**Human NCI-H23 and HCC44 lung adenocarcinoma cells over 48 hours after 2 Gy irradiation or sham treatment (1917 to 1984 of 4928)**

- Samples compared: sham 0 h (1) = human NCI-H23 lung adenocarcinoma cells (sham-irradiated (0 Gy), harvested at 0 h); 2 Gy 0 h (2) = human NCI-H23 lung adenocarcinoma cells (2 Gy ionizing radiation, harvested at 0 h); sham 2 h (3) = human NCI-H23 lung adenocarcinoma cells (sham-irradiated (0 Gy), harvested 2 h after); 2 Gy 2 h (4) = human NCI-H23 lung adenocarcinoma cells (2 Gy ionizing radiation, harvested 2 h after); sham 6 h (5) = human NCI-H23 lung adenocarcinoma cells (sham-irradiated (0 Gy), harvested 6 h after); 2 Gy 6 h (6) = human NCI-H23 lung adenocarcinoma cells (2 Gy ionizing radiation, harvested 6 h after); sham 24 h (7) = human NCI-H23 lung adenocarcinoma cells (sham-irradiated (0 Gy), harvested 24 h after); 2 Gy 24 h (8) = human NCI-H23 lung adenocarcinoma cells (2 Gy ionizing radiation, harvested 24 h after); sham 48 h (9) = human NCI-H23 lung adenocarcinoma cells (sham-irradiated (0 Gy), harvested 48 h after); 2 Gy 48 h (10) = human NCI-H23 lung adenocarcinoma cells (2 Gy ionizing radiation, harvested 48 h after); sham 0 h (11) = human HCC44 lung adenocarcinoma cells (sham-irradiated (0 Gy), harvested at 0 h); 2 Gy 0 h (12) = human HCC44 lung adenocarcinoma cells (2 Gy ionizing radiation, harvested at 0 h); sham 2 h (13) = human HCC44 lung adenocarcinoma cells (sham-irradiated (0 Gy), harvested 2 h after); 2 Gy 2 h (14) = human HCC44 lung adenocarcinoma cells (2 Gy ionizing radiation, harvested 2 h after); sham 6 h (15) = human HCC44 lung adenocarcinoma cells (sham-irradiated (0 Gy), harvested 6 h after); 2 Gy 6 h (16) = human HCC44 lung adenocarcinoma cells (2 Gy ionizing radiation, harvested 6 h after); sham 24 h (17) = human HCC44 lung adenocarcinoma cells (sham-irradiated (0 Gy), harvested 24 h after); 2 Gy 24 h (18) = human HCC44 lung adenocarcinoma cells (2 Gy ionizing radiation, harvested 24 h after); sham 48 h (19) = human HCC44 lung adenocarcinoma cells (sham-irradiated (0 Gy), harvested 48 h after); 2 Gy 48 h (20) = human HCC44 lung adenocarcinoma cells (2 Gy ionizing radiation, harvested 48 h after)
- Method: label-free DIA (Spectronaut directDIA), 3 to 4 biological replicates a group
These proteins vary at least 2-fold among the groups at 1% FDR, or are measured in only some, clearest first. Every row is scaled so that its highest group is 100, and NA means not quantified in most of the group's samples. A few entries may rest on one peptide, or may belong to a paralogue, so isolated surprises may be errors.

| symbol | protein | sham 0 h (1) | 2 Gy 0 h (2) | sham 2 h (3) | 2 Gy 2 h (4) | sham 6 h (5) | 2 Gy 6 h (6) | sham 24 h (7) | 2 Gy 24 h (8) | sham 48 h (9) | 2 Gy 48 h (10) | sham 0 h (11) | 2 Gy 0 h (12) | sham 2 h (13) | 2 Gy 2 h (14) | sham 6 h (15) | 2 Gy 6 h (16) | sham 24 h (17) | 2 Gy 24 h (18) | sham 48 h (19) | 2 Gy 48 h (20) |
| --- | --- | --- | --- | --- | --- | --- | --- | --- | --- | --- | --- | --- | --- | --- | --- | --- | --- | --- | --- | --- | --- |
| VPS54 | Vacuolar protein sorting-associated protein 54 | 79 | 70 | 66 | 67 | 72 | 71 | 69 | 73 | 87 | 100 | 36 | 24 | 42 | 46 | 33 | 33 | 40 | 33 | 41 | 44 |
| RALGAPA1 | Ral GTPase activating protein catalytic subunit alpha 1 | 56 | 60 | 67 | 64 | 59 | 60 | 69 | 80 | 100 | 94 | 27 | 32 | 35 | 29 | 31 | 28 | 28 | 26 | 21 | 23 |
| UBQLN2 | Ubiquilin-2 | 74 | 84 | 100 | 74 | 77 | 92 | 98 | 88 | 85 | 89 | 30 | 31 | 28 | 32 | 36 | 31 | 42 | 36 | 49 | 31 |
| GOSR2 | Golgi SNAP receptor complex member 2 | 57 | 74 | 63 | 58 | 57 | 57 | 52 | 44 | 33 | 33 | 84 | 82 | 94 | 100 | 90 | 98 | 85 | 91 | 94 | 82 |
| AGPAT4 | 1-acyl-sn-glycerol-3-phosphate acyltransferase delta | 36 | 43 | 27 | 36 | 33 | 29 | 35 | 39 | 40 | 44 | 100 | 77 | 85 | 68 | 88 | 78 | 76 | 91 | 84 | 84 |
| SRA1 | Steroid receptor RNA activator 1 | 74 | 77 | 99 | 77 | 81 | 100 | 89 | 88 | 86 | 95 | 26 | 24 | 36 | 45 | 45 | 35 | 59 | 36 | 54 | 39 |
| ZBTB10 | Zinc finger and BTB domain-containing protein 10 | 77 | 78 | 90 | 56 | 71 | 72 | 100 | 100 | 100 | 91 | 41 | 33 | 40 | 43 | 35 | 34 | 26 | 35 | 29 | 29 |
| ARF6 | ADP-ribosylation factor 6 | 48 | 47 | 36 | 45 | 47 | 45 | 41 | 46 | 53 | 49 | 89 | 100 | 71 | 82 | 85 | 84 | 81 | 86 | 93 | 87 |
| MVP | Major vault protein | 60 | 62 | 70 | 69 | 64 | 69 | 75 | 85 | 100 | 100 | 40 | 46 | 53 | 50 | 54 | 48 | 50 | 44 | 36 | 32 |
| SERPINF1 | Pigment epithelium-derived factor | 28 | 33 | 27 | 30 | 31 | 35 | 29 | 23 | 15 | 20 | 100 | 79 | 78 | 59 | 91 | 78 | 41 | 61 | 34 | 25 |
| KATNB1 | Katanin p80 WD40 repeat-containing subunit B1 | 37 | 42 | 40 | 54 | 43 | 49 | 48 | 55 | 65 | 51 | 75 | 73 | 87 | 72 | 80 | 83 | 95 | 87 | 100 | 93 |
| ITM2B | Integral membrane protein 2B | 42 | 40 | 38 | 41 | 37 | 40 | 32 | 27 | 32 | 31 | 85 | 95 | 59 | 65 | 85 | 88 | 67 | 100 | 98 | 78 |
| UPF1 | Regulator of nonsense transcripts 1 | 55 | 52 | 57 | 62 | 57 | 59 | 53 | 51 | 44 | 49 | 93 | 96 | 100 | 95 | 94 | 91 | 80 | 83 | 75 | 78 |
| MCCC2 | Methylcrotonoyl-CoA carboxylase beta chain, mitochondrial | 53 | 53 | 38 | 47 | 49 | 42 | 41 | 42 | 43 | 41 | 85 | 80 | 73 | 75 | 71 | 73 | 76 | 83 | 90 | 100 |
| SHISA2 | Protein shisa-2 homolog | NA | NA | NA | 33 | NA | NA | NA | NA | NA | NA | 87 | 100 | 62 | 71 | 84 | 75 | 49 | 50 | 42 | 28 |
| ASPHD1 | Aspartate beta-hydroxylase domain-containing protein 1 | 32 | 35 | 35 | 37 | 37 | 26 | 19 | 30 | 28 | 28 | 84 | 100 | 90 | 97 | 81 | 84 | 66 | 80 | 64 | 83 |
| GIT1 | ARF GTPase-activating protein GIT1 | 70 | 72 | 79 | 84 | 76 | 85 | 90 | 97 | 100 | 93 | 38 | 36 | 52 | 44 | 38 | 45 | 57 | 53 | 52 | 58 |
| MIGA1 | Mitoguardin 1 | 100 | 99 | 76 | 78 | 92 | 82 | 76 | 81 | 80 | 68 | 47 | 43 | 47 | 47 | 37 | 42 | 37 | 45 | 37 | 40 |
| SHTN1 | Shootin-1 | 56 | 56 | 76 | 64 | 58 | 78 | 76 | 78 | 92 | 100 | 30 | 28 | 31 | 35 | 37 | 31 | 45 | 32 | 37 | 28 |
| UBE2E1 | Ubiquitin-conjugating enzyme E2 E1 | 30 | 32 | 32 | 43 | 39 | 39 | 42 | 39 | 48 | 42 | 63 | 74 | 84 | 70 | 89 | 87 | 100 | 83 | 90 | 97 |
| TGM2 | Protein-glutamine gamma-glutamyltransferase 2 | 48 | 49 | 66 | 64 | 56 | 68 | 66 | 72 | 65 | 100 | 32 | 29 | 31 | 28 | 33 | 30 | 38 | 24 | 31 | 23 |
| YTHDF3 | YTH domain-containing family protein 3 | 51 | 52 | 56 | 52 | 54 | 46 | 42 | 37 | 30 | 39 | 89 | 100 | 95 | 94 | 99 | 94 | 70 | 73 | 70 | 57 |
| TMEM44 | Transmembrane protein 44 | NA | 20 | NA | NA | NA | NA | NA | 17 | 24 | NA | 98 | 69 | 73 | 83 | 69 | 97 | 84 | 90 | 100 | 91 |
| PDIA3 | Protein disulfide-isomerase A3 | 47 | 51 | 43 | 42 | 46 | 40 | 40 | 40 | 46 | 46 | 87 | 85 | 80 | 85 | 78 | 86 | 82 | 87 | 100 | 89 |
| FAT1 | Protocadherin Fat 1 | 76 | 79 | 64 | 71 | 84 | 73 | 59 | 62 | 28 | 33 | 66 | 65 | 63 | 68 | 65 | 71 | 76 | 78 | 91 | 100 |
| LMBRD2 | G-protein coupled receptor-associated protein LMBRD2 | 88 | 83 | 74 | 72 | 78 | 68 | 80 | 80 | 100 | 99 | 48 | 55 | 44 | 47 | 29 | 34 | 29 | 29 | 35 | 33 |
| NDUFA2 | NADH dehydrogenase [ubiquinone] 1 alpha subcomplex subunit 2 | 43 | 50 | 42 | 35 | 37 | 30 | 33 | 32 | 28 | 30 | 75 | 75 | 58 | 70 | 67 | 70 | 78 | 66 | 100 | 71 |
| HSF1 | Heat shock factor protein 1 | 55 | 66 | 100 | 55 | 61 | 78 | 65 | 61 | 63 | 77 | 26 | 24 | 28 | 28 | 40 | 35 | 32 | 19 | 32 | 26 |
| SNF8 | Vacuolar-sorting protein SNF8 | 87 | 93 | 98 | 83 | 94 | 100 | 99 | 92 | 96 | 92 | 39 | 43 | 41 | 42 | 50 | 45 | 50 | 44 | 52 | 47 |
| MFSD14B | Hippocampus abundant transcript-like protein 1 | 47 | 51 | 34 | 43 | 54 | 40 | 40 | 33 | 29 | 37 | 100 | 77 | 76 | 76 | 70 | 85 | 72 | 74 | 78 | 65 |
| B4GALT5 | Beta-1,4-galactosyltransferase 5 | 47 | 35 | 38 | 33 | 28 | 34 | 29 | 24 | 15 | 43 | 100 | 92 | 78 | 71 | 68 | 88 | 55 | 68 | 72 | 57 |
| SLIT1 | Slit homolog 1 protein | 42 | 42 | 36 | 31 | 34 | 32 | 31 | 29 | 31 | 36 | 86 | 77 | 54 | 67 | 77 | 71 | 69 | 66 | 100 | 67 |
| ITPRIP | Inositol 1,4,5-trisphosphate receptor-interacting protein | 100 | 95 | 81 | 84 | 88 | 87 | 70 | 71 | 91 | 75 | 79 | 68 | 84 | 79 | 67 | 66 | 45 | 46 | 40 | 56 |
| BARD1 | BRCA1-associated RING domain protein 1 | 95 | 76 | 69 | 74 | 81 | 75 | 79 | 100 | 65 | 68 | 40 | 36 | 46 | 42 | 43 | 46 | 32 | 49 | 29 | 28 |
| METTL5 | rRNA N(6)-adenosine-methyltransferase METTL5 | 61 | 57 | 100 | 76 | 79 | 91 | 79 | 89 | 76 | 99 | 30 | 24 | 43 | 40 | 37 | 37 | 43 | 30 | 35 | 30 |
| NUP35 | Nucleoporin NUP35 | 100 | 91 | 74 | 71 | 86 | 70 | 77 | 58 | 54 | 43 | 76 | 73 | 47 | 59 | 73 | 56 | 35 | 44 | 29 | 32 |
| MICALL2 | MICAL-like protein 2 | 28 | 32 | 32 | 39 | 33 | 37 | 42 | 41 | 47 | 46 | 79 | 54 | 85 | 78 | 90 | 87 | 64 | 100 | 68 | 79 |
| PI4KA | Phosphatidylinositol 4-kinase alpha | 38 | 38 | 40 | 44 | 44 | 40 | 43 | 47 | 48 | 45 | 78 | 63 | 89 | 72 | 71 | 77 | 78 | 80 | 70 | 100 |
| DDX11 | ATP-dependent DNA helicase DDX11 | 70 | 58 | 91 | 100 | 83 | 89 | 89 | 95 | 63 | 70 | 34 | 31 | 42 | 43 | 35 | 36 | 28 | 34 | 30 | 38 |
| MYG1 | MYG1 exonuclease | 68 | 71 | 83 | 84 | 74 | 87 | 82 | 89 | 100 | 93 | 30 | 26 | 31 | 27 | 28 | 29 | 45 | 27 | 34 | 30 |
| ZNF451 | E3 SUMO-protein ligase ZNF451 | 68 | 78 | 65 | 69 | 76 | 79 | 85 | 95 | 100 | 100 | 33 | 30 | 37 | 29 | 34 | 32 | 33 | 36 | 33 | 38 |
| TRPM7 | Transient receptor potential cation channel subfamily M member 7 | 26 | 23 | 19 | 29 | 27 | 23 | 25 | 22 | 37 | 27 | 86 | 76 | 86 | 76 | 77 | 99 | 74 | 90 | 72 | 100 |
| MYL12B/MYL12A | Myosin regulatory light chain 12B | 29 | 30 | 32 | 28 | 24 | 31 | 30 | 30 | 36 | 38 | 77 | 72 | 71 | 64 | 60 | 62 | 80 | 90 | 100 | 99 |
| OPA3 | Optic atrophy 3 protein | 49 | 50 | 39 | 45 | 43 | 43 | 36 | 38 | 45 | 39 | 97 | 100 | 81 | 81 | 81 | 76 | 74 | 81 | 80 | 91 |
| FAM162A | Protein FAM162A | 71 | 100 | 68 | 56 | 82 | 66 | 73 | 59 | 63 | 70 | 34 | 29 | 30 | 38 | 34 | 32 | 40 | 40 | 50 | 39 |
| WDR47 | WD repeat-containing protein 47 | 62 | 39 | 67 | 65 | 60 | 64 | 78 | 100 | 100 | 92 | 22 | 31 | 30 | 28 | 26 | 20 | 30 | 22 | 19 | 26 |
| CENATAC | Centrosomal AT-AC splicing factor | 93 | 78 | 92 | 96 | 95 | 100 | 77 | 76 | 80 | 67 | NA | NA | 25 | 20 | NA | 17 | NA | 36 | NA | 18 |
| DDX28 | Probable ATP-dependent RNA helicase DDX28 | 95 | 79 | 69 | 83 | 95 | 69 | 58 | 61 | 37 | 29 | 100 | 98 | 93 | 81 | 79 | 88 | 68 | 79 | 67 | 92 |
| M6PR | Cation-dependent mannose-6-phosphate receptor | 75 | 100 | 98 | 73 | 77 | 87 | 78 | 72 | 73 | 81 | 36 | 37 | 36 | 36 | 33 | 32 | 34 | 30 | 43 | 35 |
| LRPAP1 | Alpha-2-macroglobulin receptor-associated protein | 76 | 100 | 82 | 61 | 77 | 73 | 78 | 71 | 79 | 83 | 37 | 31 | 36 | 42 | 37 | 40 | 44 | 44 | 49 | 41 |
| FAF1 | FAS-associated factor 1 | 59 | 59 | 82 | 80 | 70 | 77 | 81 | 91 | 100 | 98 | 34 | 44 | 36 | 31 | 39 | 38 | 51 | 36 | 45 | 38 |
| SCRIB | Protein scribble homolog | 89 | 95 | 80 | 82 | 98 | 88 | 77 | 82 | 100 | 83 | 46 | 49 | 38 | 45 | 42 | 44 | 40 | 44 | 49 | 54 |
| PEX11B | Peroxisomal membrane protein 11B | 100 | 92 | 80 | 77 | 94 | 87 | 83 | 83 | 93 | 84 | 47 | 51 | 39 | 44 | 40 | 44 | 44 | 47 | 53 | 63 |
| PLPP2 | Phospholipid phosphatase 2 | 80 | 94 | 85 | 64 | 89 | 82 | 87 | 85 | 100 | 89 | 34 | 36 | 28 | 31 | 30 | 30 | 42 | 38 | 59 | 52 |
| SLIRP | SRA stem-loop-interacting RNA-binding protein, mitochondrial | 87 | 100 | 69 | 56 | 81 | 57 | 61 | 49 | 52 | 54 | 36 | 37 | 27 | 34 | 31 | 29 | 30 | 32 | 44 | 35 |
| APH1A | Gamma-secretase subunit APH-1A | 88 | 100 | 75 | 75 | 95 | 86 | 80 | 83 | 79 | 78 | 50 | 50 | 44 | 54 | 47 | 48 | 44 | 48 | 45 | 47 |
| MAGT1 | Dolichyl-diphosphooligosaccharide--protein glycosyltransferase subunit MAGT1 | 52 | 52 | 40 | 48 | 52 | 43 | 42 | 41 | 44 | 40 | 100 | 97 | 86 | 83 | 83 | 89 | 75 | 87 | 80 | 90 |
| MTMR6 | Phosphatidylinositol-3,5-bisphosphate 3-phosphatase MTMR6 | 80 | 89 | 77 | 85 | 84 | 86 | 92 | 99 | 100 | 98 | 45 | 41 | 49 | 42 | 38 | 35 | 44 | 36 | 34 | 39 |
| SLC26A10P | Putative solute carrier family 26 member 10P | 82 | 63 | 71 | 74 | 81 | 75 | 100 | 79 | 92 | 96 | 38 | 22 | 36 | 27 | 26 | 33 | 38 | 28 | 50 | 52 |
| DNAJC15 | DnaJ homolog subfamily C member 15 | 80 | 87 | 71 | 72 | 80 | 66 | 68 | 52 | 35 | 32 | 90 | 87 | 83 | 92 | 100 | 92 | 78 | 85 | 83 | 71 |
| GNAQ | Guanine nucleotide-binding protein G(q) subunit alpha | 45 | 50 | 33 | 40 | 49 | 42 | 36 | 42 | 51 | 42 | 89 | 100 | 75 | 80 | 76 | 80 | 75 | 83 | 78 | 95 |
| DIABLO | Diablo IAP-binding mitochondrial protein | 82 | 100 | 90 | 82 | 84 | 90 | 77 | 78 | 84 | 86 | 64 | 75 | 86 | 94 | 68 | 67 | 56 | 42 | 47 | 38 |
| MMP24OS | Protein MMP24OS | 38 | 41 | 29 | 28 | 32 | 27 | 30 | 33 | 30 | 31 | 50 | 63 | 44 | 51 | 53 | 46 | 69 | 54 | 100 | 69 |
| HRH1 | Histamine H1 receptor | 49 | 43 | 27 | 31 | 54 | 32 | 27 | 32 | 32 | 25 | 95 | 100 | 72 | 93 | 94 | 78 | 65 | 77 | 78 | 83 |
| ALDH1B1 | Aldehyde dehydrogenase X, mitochondrial | 100 | 96 | 69 | 74 | 90 | 75 | 68 | 72 | 75 | 78 | 49 | 52 | 45 | 53 | 43 | 47 | 40 | 45 | 48 | 57 |
| ZYG11B | Protein zyg-11 homolog B | 46 | 56 | 61 | 62 | 63 | 74 | 78 | 100 | 90 | 90 | 20 | 47 | 35 | 30 | 45 | 32 | 42 | 26 | 35 | 41 |
| GDF15 | Growth/differentiation factor 15 | 42 | 39 | 29 | 34 | 30 | 26 | 63 | 62 | 77 | 100 | 17 | 17 | 17 | 19 | NA | NA | 24 | 21 | 19 | 6 |
| GET3 | ATPase GET3 | 63 | 67 | 81 | 81 | 76 | 83 | 84 | 97 | 98 | 100 | 33 | 37 | 39 | 41 | 38 | 40 | 51 | 40 | 49 | 39 |